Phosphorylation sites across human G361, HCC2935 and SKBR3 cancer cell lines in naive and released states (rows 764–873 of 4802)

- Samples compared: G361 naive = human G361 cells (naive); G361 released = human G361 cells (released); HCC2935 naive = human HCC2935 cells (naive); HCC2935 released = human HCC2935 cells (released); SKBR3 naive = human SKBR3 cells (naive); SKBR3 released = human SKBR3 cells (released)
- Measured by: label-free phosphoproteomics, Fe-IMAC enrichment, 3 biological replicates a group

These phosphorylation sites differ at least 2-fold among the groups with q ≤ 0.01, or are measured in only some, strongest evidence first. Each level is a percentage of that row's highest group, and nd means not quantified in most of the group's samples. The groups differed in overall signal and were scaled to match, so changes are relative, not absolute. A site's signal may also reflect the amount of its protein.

- FAM53B S179 – Protein FAM53B [Q14153] — G361 naive = 89, G361 released = 100, HCC2935 naive = 12, HCC2935 released = 12, SKBR3 naive = nd, SKBR3 released = 38
- TRIO S3084 – Triple functional domain protein [O75962] — G361 naive = nd, G361 released = nd, HCC2935 naive = 21, HCC2935 released = 13, SKBR3 naive = 99, SKBR3 released = 100
- PALM T141 – Paralemmin-1 [O75781] — G361 naive = 100, G361 released = 99, HCC2935 naive = 10, HCC2935 released = 31, SKBR3 naive = nd, SKBR3 released = nd
- TJP2 S292 and/or S294 and/or S296 – Tight junction protein 2 [Q9UDY2] — G361 naive = 2, G361 released = 7, HCC2935 naive = 100, HCC2935 released = 57, SKBR3 naive = 12, SKBR3 released = 12
- MTPN T31 – Myotrophin [P58546] — G361 naive = 100, G361 released = 93, HCC2935 naive = 38, HCC2935 released = 48, SKBR3 naive = 17, SKBR3 released = 21
- ARHGEF16 S208 – Rho guanine nucleotide exchange factor 16 [Q5VV41] — G361 naive = nd, G361 released = nd, HCC2935 naive = 14, HCC2935 released = 9, SKBR3 naive = 100, SKBR3 released = 79
- NHSL3 S929 – NHS-like protein 3 [Q9P206] — G361 naive = 25, G361 released = 24, HCC2935 naive = 72, HCC2935 released = 87, SKBR3 naive = 100, SKBR3 released = 66
- CDK12 S303 – Cyclin-dependent kinase 12 [Q9NYV4] — G361 naive = 27, G361 released = 39, HCC2935 naive = 23, HCC2935 released = 17, SKBR3 naive = 100, SKBR3 released = 98
- FAM53B S118 – Protein FAM53B [Q14153] — G361 naive = 95, G361 released = 100, HCC2935 naive = nd, HCC2935 released = 15, SKBR3 naive = 26, SKBR3 released = 56
- TJP1 S1617 – Tight junction protein 1 [Q07157] — G361 naive = 14, G361 released = nd, HCC2935 naive = 100, HCC2935 released = 95, SKBR3 naive = 30, SKBR3 released = 25
- KPNA2 S62 – Importin subunit alpha-1 [P52292] — G361 naive = 24, G361 released = 20, HCC2935 naive = 39, HCC2935 released = 32, SKBR3 naive = 100, SKBR3 released = 70
- AFDN S1182 – Afadin [P55196] — G361 naive = 19, G361 released = 9, HCC2935 naive = 60, HCC2935 released = 54, SKBR3 naive = 58, SKBR3 released = 100
- SSH3 S9 – Protein phosphatase Slingshot homolog 3 [Q8TE77] — G361 naive = 19, G361 released = 17, HCC2935 naive = 88, HCC2935 released = 100, SKBR3 naive = 61, SKBR3 released = 56
- MTSS2 S456 – Protein MTSS 2 [Q765P7] — G361 naive = 9, G361 released = nd, HCC2935 naive = 12, HCC2935 released = 10, SKBR3 naive = 46, SKBR3 released = 100
- TBC1D15 S70 – TBC1 domain family member 15 [Q8TC07] — G361 naive = 13, G361 released = 13, HCC2935 naive = nd, HCC2935 released = nd, SKBR3 naive = 31, SKBR3 released = 100
- NHSL3 S545 – NHS-like protein 3 [Q9P206] — G361 naive = 22, G361 released = 19, HCC2935 naive = 66, HCC2935 released = 81, SKBR3 naive = 100, SKBR3 released = 74
- PDS5B S1283 – Sister chromatid cohesion protein PDS5 homolog B [Q9NTI5] — G361 naive = 50, G361 released = 59, HCC2935 naive = 15, HCC2935 released = 15, SKBR3 naive = 66, SKBR3 released = 100
- MTA1 S522 – Metastasis-associated protein MTA1 [Q13330] — G361 naive = 100, G361 released = nd, HCC2935 naive = 32, HCC2935 released = 30, SKBR3 naive = 15, SKBR3 released = 14
- PPFIBP1 S466 – Liprin-beta-1 [Q86W92] — G361 naive = 36, G361 released = 29, HCC2935 naive = 38, HCC2935 released = 100, SKBR3 naive = 11, SKBR3 released = 10
- LIN54 T280 – Protein lin-54 homolog [Q6MZP7] — G361 naive = 14, G361 released = 15, HCC2935 naive = nd, HCC2935 released = nd, SKBR3 naive = 84, SKBR3 released = 100
- MEF2D S251 – Myocyte-specific enhancer factor 2D [Q14814] — G361 naive = 100, G361 released = 93, HCC2935 naive = 15, HCC2935 released = nd, SKBR3 naive = 30, SKBR3 released = 43
- TNKS1BP1 S1652 – 182 kDa tankyrase-1-binding protein [Q9C0C2] — G361 naive = nd, G361 released = 10, HCC2935 naive = 100, HCC2935 released = 66, SKBR3 naive = 72, SKBR3 released = 65
- FAF1 S582 – FAS-associated factor 1 [Q9UNN5] — G361 naive = 25, G361 released = 19, HCC2935 naive = 32, HCC2935 released = 32, SKBR3 naive = 100, SKBR3 released = 83
- TMPO T74 – Lamina-associated polypeptide 2, isoform alpha [P42166] — G361 naive = 100, G361 released = 87, HCC2935 naive = 27, HCC2935 released = 22, SKBR3 naive = 36, SKBR3 released = 45
- PALLD S1118 – Palladin [Q8WX93] — G361 naive = 15, G361 released = 25, HCC2935 naive = 81, HCC2935 released = 100, SKBR3 naive = 10, SKBR3 released = 8
- PHF20 S159 – PHD finger protein 20 [Q9BVI0] — G361 naive = 2, G361 released = 4, HCC2935 naive = 8, HCC2935 released = 7, SKBR3 naive = 100, SKBR3 released = 23
- CCDC6 S244 – Coiled-coil domain-containing protein 6 [Q16204] — G361 naive = 24, G361 released = 21, HCC2935 naive = 100, HCC2935 released = 96, SKBR3 naive = 72, SKBR3 released = 77
- TCF12 S79 – Transcription factor 12 [Q99081] — G361 naive = 100, G361 released = 79, HCC2935 naive = 37, HCC2935 released = 31, SKBR3 naive = 11, SKBR3 released = 11
- RICTOR T1332 – Rapamycin-insensitive companion of mTOR [Q6R327] — G361 naive = 100, G361 released = 98, HCC2935 naive = 49, HCC2935 released = 51, SKBR3 naive = 20, SKBR3 released = 32
- ARFGEF3 S2100 – Brefeldin A-inhibited guanine nucleotide-exchange protein 3 [Q5TH69] — G361 naive = nd, G361 released = nd, HCC2935 naive = 10, HCC2935 released = 6, SKBR3 naive = 100, SKBR3 released = 37
- TPMT S14 – Thiopurine S-methyltransferase [P51580] — G361 naive = 23, G361 released = 20, HCC2935 naive = 100, HCC2935 released = 100, SKBR3 naive = 32, SKBR3 released = 53
- EHD1 S456 – EH domain-containing protein 1 [Q9H4M9] — G361 naive = 13, G361 released = nd, HCC2935 naive = 72, HCC2935 released = 70, SKBR3 naive = 100, SKBR3 released = 86
- ARRB1 S412 – Beta-arrestin-1 [P49407] — G361 naive = 13, G361 released = 19, HCC2935 naive = 100, HCC2935 released = 93, SKBR3 naive = 47, SKBR3 released = 39
- TBC1D10A S18 – TBC1 domain family member 10A [Q9BXI6] — G361 naive = nd, G361 released = 13, HCC2935 naive = 100, HCC2935 released = 72, SKBR3 naive = nd, SKBR3 released = 86
- POM121C/POM121 S2 – Nuclear envelope pore membrane protein POM 121C [A8CG34] — G361 naive = 21, G361 released = 17, HCC2935 naive = 9, HCC2935 released = nd, SKBR3 naive = 77, SKBR3 released = 100
- FRMD3 S27 – FERM domain-containing protein 3 [A2A2Y4] — G361 naive = nd, G361 released = 9, HCC2935 naive = 16, HCC2935 released = 100, SKBR3 naive = nd, SKBR3 released = nd
- SUCO S1081 – SUN domain-containing ossification factor [Q9UBS9] — G361 naive = 19, G361 released = 19, HCC2935 naive = 64, HCC2935 released = 100, SKBR3 naive = 58, SKBR3 released = 60
- FASN S286 – Fatty acid synthase [P49327] — G361 naive = nd, G361 released = 8, HCC2935 naive = nd, HCC2935 released = nd, SKBR3 naive = nd, SKBR3 released = 100
- FOXK1 S441 – Forkhead box protein K1 [P85037] — G361 naive = 96, G361 released = 100, HCC2935 naive = 9, HCC2935 released = 10, SKBR3 naive = 23, SKBR3 released = 26
- PPP1R12A S445 – Protein phosphatase 1 regulatory subunit 12A [O14974] — G361 naive = 28, G361 released = 19, HCC2935 naive = 77, HCC2935 released = 100, SKBR3 naive = 49, SKBR3 released = 34
- TNS3 S850 – Tensin-3 [Q68CZ2] — G361 naive = 19, G361 released = 19, HCC2935 naive = 76, HCC2935 released = 100, SKBR3 naive = 19, SKBR3 released = 14
- PKP4 S290 – Plakophilin-4 [Q99569] — G361 naive = 18, G361 released = 17, HCC2935 naive = 92, HCC2935 released = 100, SKBR3 naive = 76, SKBR3 released = 82
- MAP3K3 S355 – Mitogen-activated protein kinase kinase kinase 3 [Q99759] — G361 naive = 17, G361 released = 15, HCC2935 naive = nd, HCC2935 released = 74, SKBR3 naive = 95, SKBR3 released = 100
- TNKS1BP1 S178 – 182 kDa tankyrase-1-binding protein [Q9C0C2] — G361 naive = 13, G361 released = 13, HCC2935 naive = 82, HCC2935 released = 100, SKBR3 naive = 47, SKBR3 released = 41
- MACO1 S332 – Macoilin [Q8N5G2] — G361 naive = 19, G361 released = 19, HCC2935 naive = 36, HCC2935 released = 49, SKBR3 naive = 100, SKBR3 released = 90
- RAMAC S36 – RNA guanine-N7 methyltransferase activating subunit [Q9BTL3] — G361 naive = 96, G361 released = 100, HCC2935 naive = 21, HCC2935 released = nd, SKBR3 naive = 23, SKBR3 released = 24
- KIF13A S1698 – Kinesin-like protein KIF13A [Q9H1H9] — G361 naive = nd, G361 released = 13, HCC2935 naive = 75, HCC2935 released = 100, SKBR3 naive = 23, SKBR3 released = 30
- CTNND1 T310 – Catenin delta-1 [O60716] — G361 naive = nd, G361 released = 18, HCC2935 naive = 100, HCC2935 released = 81, SKBR3 naive = 3, SKBR3 released = 3
- DENND4C S1046 – DENN domain-containing protein 4C [Q5VZ89] — G361 naive = 9, G361 released = 16, HCC2935 naive = 48, HCC2935 released = 60, SKBR3 naive = 100, SKBR3 released = 100
- CLCC1 S438 – Chloride channel CLIC-like protein 1 [Q96S66] — G361 naive = 15, G361 released = 13, HCC2935 naive = 9, HCC2935 released = 15, SKBR3 naive = 100, SKBR3 released = 55
- CRYBG3 S395 – Very large A-kinase anchor protein [Q68DQ2] — G361 naive = 41, G361 released = 44, HCC2935 naive = 98, HCC2935 released = 100, SKBR3 naive = 18, SKBR3 released = 29
- PLIN3 S241 – Perilipin-3 [O60664] — G361 naive = 28, G361 released = 24, HCC2935 naive = 57, HCC2935 released = 100, SKBR3 naive = 23, SKBR3 released = 17
- NDRG2 T330 – Protein NDRG2 [Q9UN36] — G361 naive = 20, G361 released = 16, HCC2935 naive = 100, HCC2935 released = 99, SKBR3 naive = nd, SKBR3 released = nd
- CCNL2 S348 – Cyclin-L2 [Q96S94] — G361 naive = 93, G361 released = 89, HCC2935 naive = 16, HCC2935 released = nd, SKBR3 naive = 86, SKBR3 released = 100
- SQSTM1 T269 – Sequestosome-1 [Q13501] — G361 naive = 8, G361 released = 6, HCC2935 naive = 100, HCC2935 released = 39, SKBR3 naive = 44, SKBR3 released = 64
- SCAF1 S872 – Splicing factor, arginine/serine-rich 19 [Q9H7N4] — G361 naive = 74, G361 released = 100, HCC2935 naive = 11, HCC2935 released = 14, SKBR3 naive = 20, SKBR3 released = 10
- NBN S343 – Nibrin [O60934] — G361 naive = nd, G361 released = 14, HCC2935 naive = 17, HCC2935 released = nd, SKBR3 naive = 78, SKBR3 released = 100
- FLNA S2152 – Filamin-A [P21333] — G361 naive = 96, G361 released = 55, HCC2935 naive = 76, HCC2935 released = 100, SKBR3 naive = 14, SKBR3 released = 38
- TMEM9 S137 – Proton-transporting V-type ATPase complex assembly regulator TMEM9 [Q9P0T7] — G361 naive = 80, G361 released = 100, HCC2935 naive = 40, HCC2935 released = 68, SKBR3 naive = 19, SKBR3 released = 22
- PFKP S386 – ATP-dependent 6-phosphofructokinase, platelet type [Q01813] — G361 naive = 57, G361 released = 49, HCC2935 naive = 100, HCC2935 released = 71, SKBR3 naive = 12, SKBR3 released = 18
- ZYX S344 – Zyxin [Q15942] — G361 naive = 24, G361 released = 23, HCC2935 naive = 54, HCC2935 released = 54, SKBR3 naive = 100, SKBR3 released = 89
- WWC1 T929 – Protein KIBRA [Q8IX03] — G361 naive = nd, G361 released = 10, HCC2935 naive = 84, HCC2935 released = nd, SKBR3 naive = 62, SKBR3 released = 100
- CLIP1/CLIP2 S348 – CAP-Gly domain-containing linker protein 1 [P30622] — G361 naive = nd, G361 released = nd, HCC2935 naive = 8, HCC2935 released = nd, SKBR3 naive = 37, SKBR3 released = 100
- AJUBA S119 – LIM domain-containing protein ajuba [Q96IF1] — G361 naive = 11, G361 released = nd, HCC2935 naive = 100, HCC2935 released = 83, SKBR3 naive = 59, SKBR3 released = 48
- PLEC T2886 – Plectin [Q15149] — G361 naive = 13, G361 released = 11, HCC2935 naive = 67, HCC2935 released = 100, SKBR3 naive = 21, SKBR3 released = 36
- RBL1 T385 – Retinoblastoma-like protein 1 [P28749] — G361 naive = 21, G361 released = 23, HCC2935 naive = 100, HCC2935 released = nd, SKBR3 naive = 57, SKBR3 released = 84
- UCHL3 S128 – Ubiquitin carboxyl-terminal hydrolase isozyme L3 [P15374] — G361 naive = nd, G361 released = 9, HCC2935 naive = 100, HCC2935 released = nd, SKBR3 naive = nd, SKBR3 released = 41
- TCEAL3 S30 – Transcription elongation factor A protein-like 3 [Q969E4] — G361 naive = 63, G361 released = 55, HCC2935 naive = 100, HCC2935 released = 93, SKBR3 naive = 17, SKBR3 released = 24
- LASP1 T104 – LIM and SH3 domain protein 1 [Q14847] — G361 naive = 20, G361 released = 22, HCC2935 naive = 97, HCC2935 released = 100, SKBR3 naive = 37, SKBR3 released = 32
- CDK17 S137 – Cyclin-dependent kinase 17 [Q00537] — G361 naive = 88, G361 released = 70, HCC2935 naive = 17, HCC2935 released = 23, SKBR3 naive = 75, SKBR3 released = 100
- ANLN S449 – Anillin [Q9NQW6] — G361 naive = 16, G361 released = 13, HCC2935 naive = 100, HCC2935 released = 75, SKBR3 naive = nd, SKBR3 released = 97
- COBL S815 – Protein cordon-bleu [O75128] — G361 naive = nd, G361 released = 12, HCC2935 naive = 65, HCC2935 released = 47, SKBR3 naive = 100, SKBR3 released = 80
- ZBTB38 S309 – Zinc finger and BTB domain-containing protein 38 [Q8NAP3] — G361 naive = nd, G361 released = 100, HCC2935 naive = 32, HCC2935 released = 22, SKBR3 naive = 15, SKBR3 released = 10
- TMPO T208 – Lamina-associated polypeptide 2, isoforms beta/gamma [P42167] — G361 naive = 84, G361 released = 100, HCC2935 naive = 25, HCC2935 released = 18, SKBR3 naive = 85, SKBR3 released = 86
- ABLIM1 S431 – Actin-binding LIM protein 1 [O14639] — G361 naive = 24, G361 released = 24, HCC2935 naive = 82, HCC2935 released = 100, SKBR3 naive = 67, SKBR3 released = 78
- CAD S1406 – Multifunctional protein CAD [P27708] — G361 naive = 24, G361 released = 18, HCC2935 naive = 14, HCC2935 released = nd, SKBR3 naive = 47, SKBR3 released = 100
- CDR2L S179 – Cerebellar degeneration-related protein 2-like [Q86X02] — G361 naive = 20, G361 released = 13, HCC2935 naive = 31, HCC2935 released = 51, SKBR3 naive = 100, SKBR3 released = 98
- KAT7 T88 – Histone acetyltransferase KAT7 [O95251] — G361 naive = 23, G361 released = 18, HCC2935 naive = 100, HCC2935 released = 60, SKBR3 naive = 50, SKBR3 released = 55
- MIDEAS S996 – Mitotic deacetylase-associated SANT domain protein [Q6PJG2] — G361 naive = 21, G361 released = 11, HCC2935 naive = 48, HCC2935 released = 31, SKBR3 naive = 93, SKBR3 released = 100
- CLASP1 S594 – CLIP-associating protein 1 [Q7Z460] — G361 naive = 73, G361 released = 100, HCC2935 naive = 14, HCC2935 released = 19, SKBR3 naive = nd, SKBR3 released = nd
- RBM12B S575 – RNA-binding protein 12B [Q8IXT5] — G361 naive = 100, G361 released = 79, HCC2935 naive = 29, HCC2935 released = 34, SKBR3 naive = 22, SKBR3 released = 24
- ABLIM3 S503 – Actin-binding LIM protein 3 [O94929] — G361 naive = 10, G361 released = nd, HCC2935 naive = 65, HCC2935 released = 100, SKBR3 naive = nd, SKBR3 released = nd
- DFFA S315 – DNA fragmentation factor subunit alpha [O00273] — G361 naive = 100, G361 released = 83, HCC2935 naive = 18, HCC2935 released = 19, SKBR3 naive = 45, SKBR3 released = 37
- ATAT1 S315 – Alpha-tubulin N-acetyltransferase 1 [Q5SQI0] — G361 naive = 47, G361 released = 49, HCC2935 naive = 100, HCC2935 released = 97, SKBR3 naive = 32, SKBR3 released = 20
- TNS3 S660 – Tensin-3 [Q68CZ2] — G361 naive = 13, G361 released = 14, HCC2935 naive = 100, HCC2935 released = 100, SKBR3 naive = 14, SKBR3 released = nd
- ARAP1 S229 – Arf-GAP with Rho-GAP domain, ANK repeat and PH domain-containing protein 1 [Q96P48] — G361 naive = 97, G361 released = 100, HCC2935 naive = 38, HCC2935 released = 49, SKBR3 naive = 6, SKBR3 released = nd
- AHNAK S5731 – Neuroblast differentiation-associated protein AHNAK [Q09666] — G361 naive = 22, G361 released = 21, HCC2935 naive = 55, HCC2935 released = 68, SKBR3 naive = 100, SKBR3 released = 92
- MAP4K2 S328 – Mitogen-activated protein kinase kinase kinase kinase 2 [Q12851] — G361 naive = 95, G361 released = 100, HCC2935 naive = 34, HCC2935 released = 42, SKBR3 naive = 16, SKBR3 released = 11
- EIF4G3 S495 – Eukaryotic translation initiation factor 4 gamma 3 [O43432] — G361 naive = 100, G361 released = 94, HCC2935 naive = 23, HCC2935 released = 30, SKBR3 naive = 34, SKBR3 released = 34
- PML S530 – Protein PML [P29590] — G361 naive = 96, G361 released = 100, HCC2935 naive = 31, HCC2935 released = 45, SKBR3 naive = 12, SKBR3 released = 14
- TNKS1BP1 S893 – 182 kDa tankyrase-1-binding protein [Q9C0C2] — G361 naive = 18, G361 released = 10, HCC2935 naive = 100, HCC2935 released = 69, SKBR3 naive = 67, SKBR3 released = 84
- VCPIP1 S747 – Deubiquitinating protein VCPIP1 [Q96JH7] — G361 naive = 99, G361 released = 100, HCC2935 naive = 23, HCC2935 released = 31, SKBR3 naive = 47, SKBR3 released = 60
- ASCC3 S2195 – Activating signal cointegrator 1 complex subunit 3 [Q8N3C0] — G361 naive = 21, G361 released = 19, HCC2935 naive = 64, HCC2935 released = 69, SKBR3 naive = 95, SKBR3 released = 100
- MAGEC1 S1063 – Melanoma-associated antigen C1 [O60732] — G361 naive = nd, G361 released = 100, HCC2935 naive = 5, HCC2935 released = nd, SKBR3 naive = nd, SKBR3 released = nd
- FAM91A1 S828 – Protein FAM91A1 [Q658Y4] — G361 naive = nd, G361 released = 6, HCC2935 naive = nd, HCC2935 released = nd, SKBR3 naive = 90, SKBR3 released = 100
- HECW2 S1042 – E3 ubiquitin-protein ligase HECW2 [Q9P2P5] — G361 naive = nd, G361 released = nd, HCC2935 naive = 86, HCC2935 released = 100, SKBR3 naive = nd, SKBR3 released = 3
- DYNC1LI1 S207 – Cytoplasmic dynein 1 light intermediate chain 1 [Q9Y6G9] — G361 naive = 82, G361 released = 100, HCC2935 naive = 19, HCC2935 released = 11, SKBR3 naive = 83, SKBR3 released = 92
- CRACDL S881 – CRACD-like protein [Q6NV74] — G361 naive = nd, G361 released = nd, HCC2935 naive = 12, HCC2935 released = 21, SKBR3 naive = 93, SKBR3 released = 100
- FOXK1 S416 – Forkhead box protein K1 [P85037] — G361 naive = 92, G361 released = 100, HCC2935 naive = 15, HCC2935 released = 12, SKBR3 naive = 28, SKBR3 released = 20
- DHX30 S226 – ATP-dependent RNA helicase DHX30 [Q7L2E3] — G361 naive = 100, G361 released = 85, HCC2935 naive = 22, HCC2935 released = 15, SKBR3 naive = 50, SKBR3 released = 43
- TP53BP1 S366 – TP53-binding protein 1 [Q12888] — G361 naive = 100, G361 released = 79, HCC2935 naive = nd, HCC2935 released = nd, SKBR3 naive = 20, SKBR3 released = 12
- PRKAA1 S496 – 5'-AMP-activated protein kinase catalytic subunit alpha-1 [Q13131] — G361 naive = 11, G361 released = 17, HCC2935 naive = 57, HCC2935 released = 100, SKBR3 naive = 32, SKBR3 released = 22
- NCKAP5L S756 – Nck-associated protein 5-like [Q9HCH0] — G361 naive = 62, G361 released = 100, HCC2935 naive = nd, HCC2935 released = nd, SKBR3 naive = 9, SKBR3 released = nd
- ENAH T502 – Protein enabled homolog [Q8N8S7] — G361 naive = nd, G361 released = nd, HCC2935 naive = 16, HCC2935 released = 14, SKBR3 naive = 79, SKBR3 released = 100
- MED1 S1463 – Mediator of RNA polymerase II transcription subunit 1 [Q15648] — G361 naive = 20, G361 released = 12, HCC2935 naive = nd, HCC2935 released = nd, SKBR3 naive = 84, SKBR3 released = 100
- CARHSP1 S52 – Calcium-regulated heat-stable protein 1 [Q9Y2V2] — G361 naive = 22, G361 released = 25, HCC2935 naive = 69, HCC2935 released = 100, SKBR3 naive = 31, SKBR3 released = 41
- PI4KA S260 – Phosphatidylinositol 4-kinase alpha [P42356] — G361 naive = nd, G361 released = 10, HCC2935 naive = 100, HCC2935 released = nd, SKBR3 naive = 20, SKBR3 released = 15
- STX7 S126 – Syntaxin-7 [O15400] — G361 naive = 100, G361 released = 91, HCC2935 naive = nd, HCC2935 released = 10, SKBR3 naive = 21, SKBR3 released = nd
- TTC7A S647 – Tetratricopeptide repeat protein 7A [Q9ULT0] — G361 naive = 20, G361 released = 20, HCC2935 naive = 93, HCC2935 released = 100, SKBR3 naive = 33, SKBR3 released = 38
- FAM83H S998 – Protein FAM83H [Q6ZRV2] — G361 naive = nd, G361 released = 15, HCC2935 naive = 84, HCC2935 released = 80, SKBR3 naive = 85, SKBR3 released = 100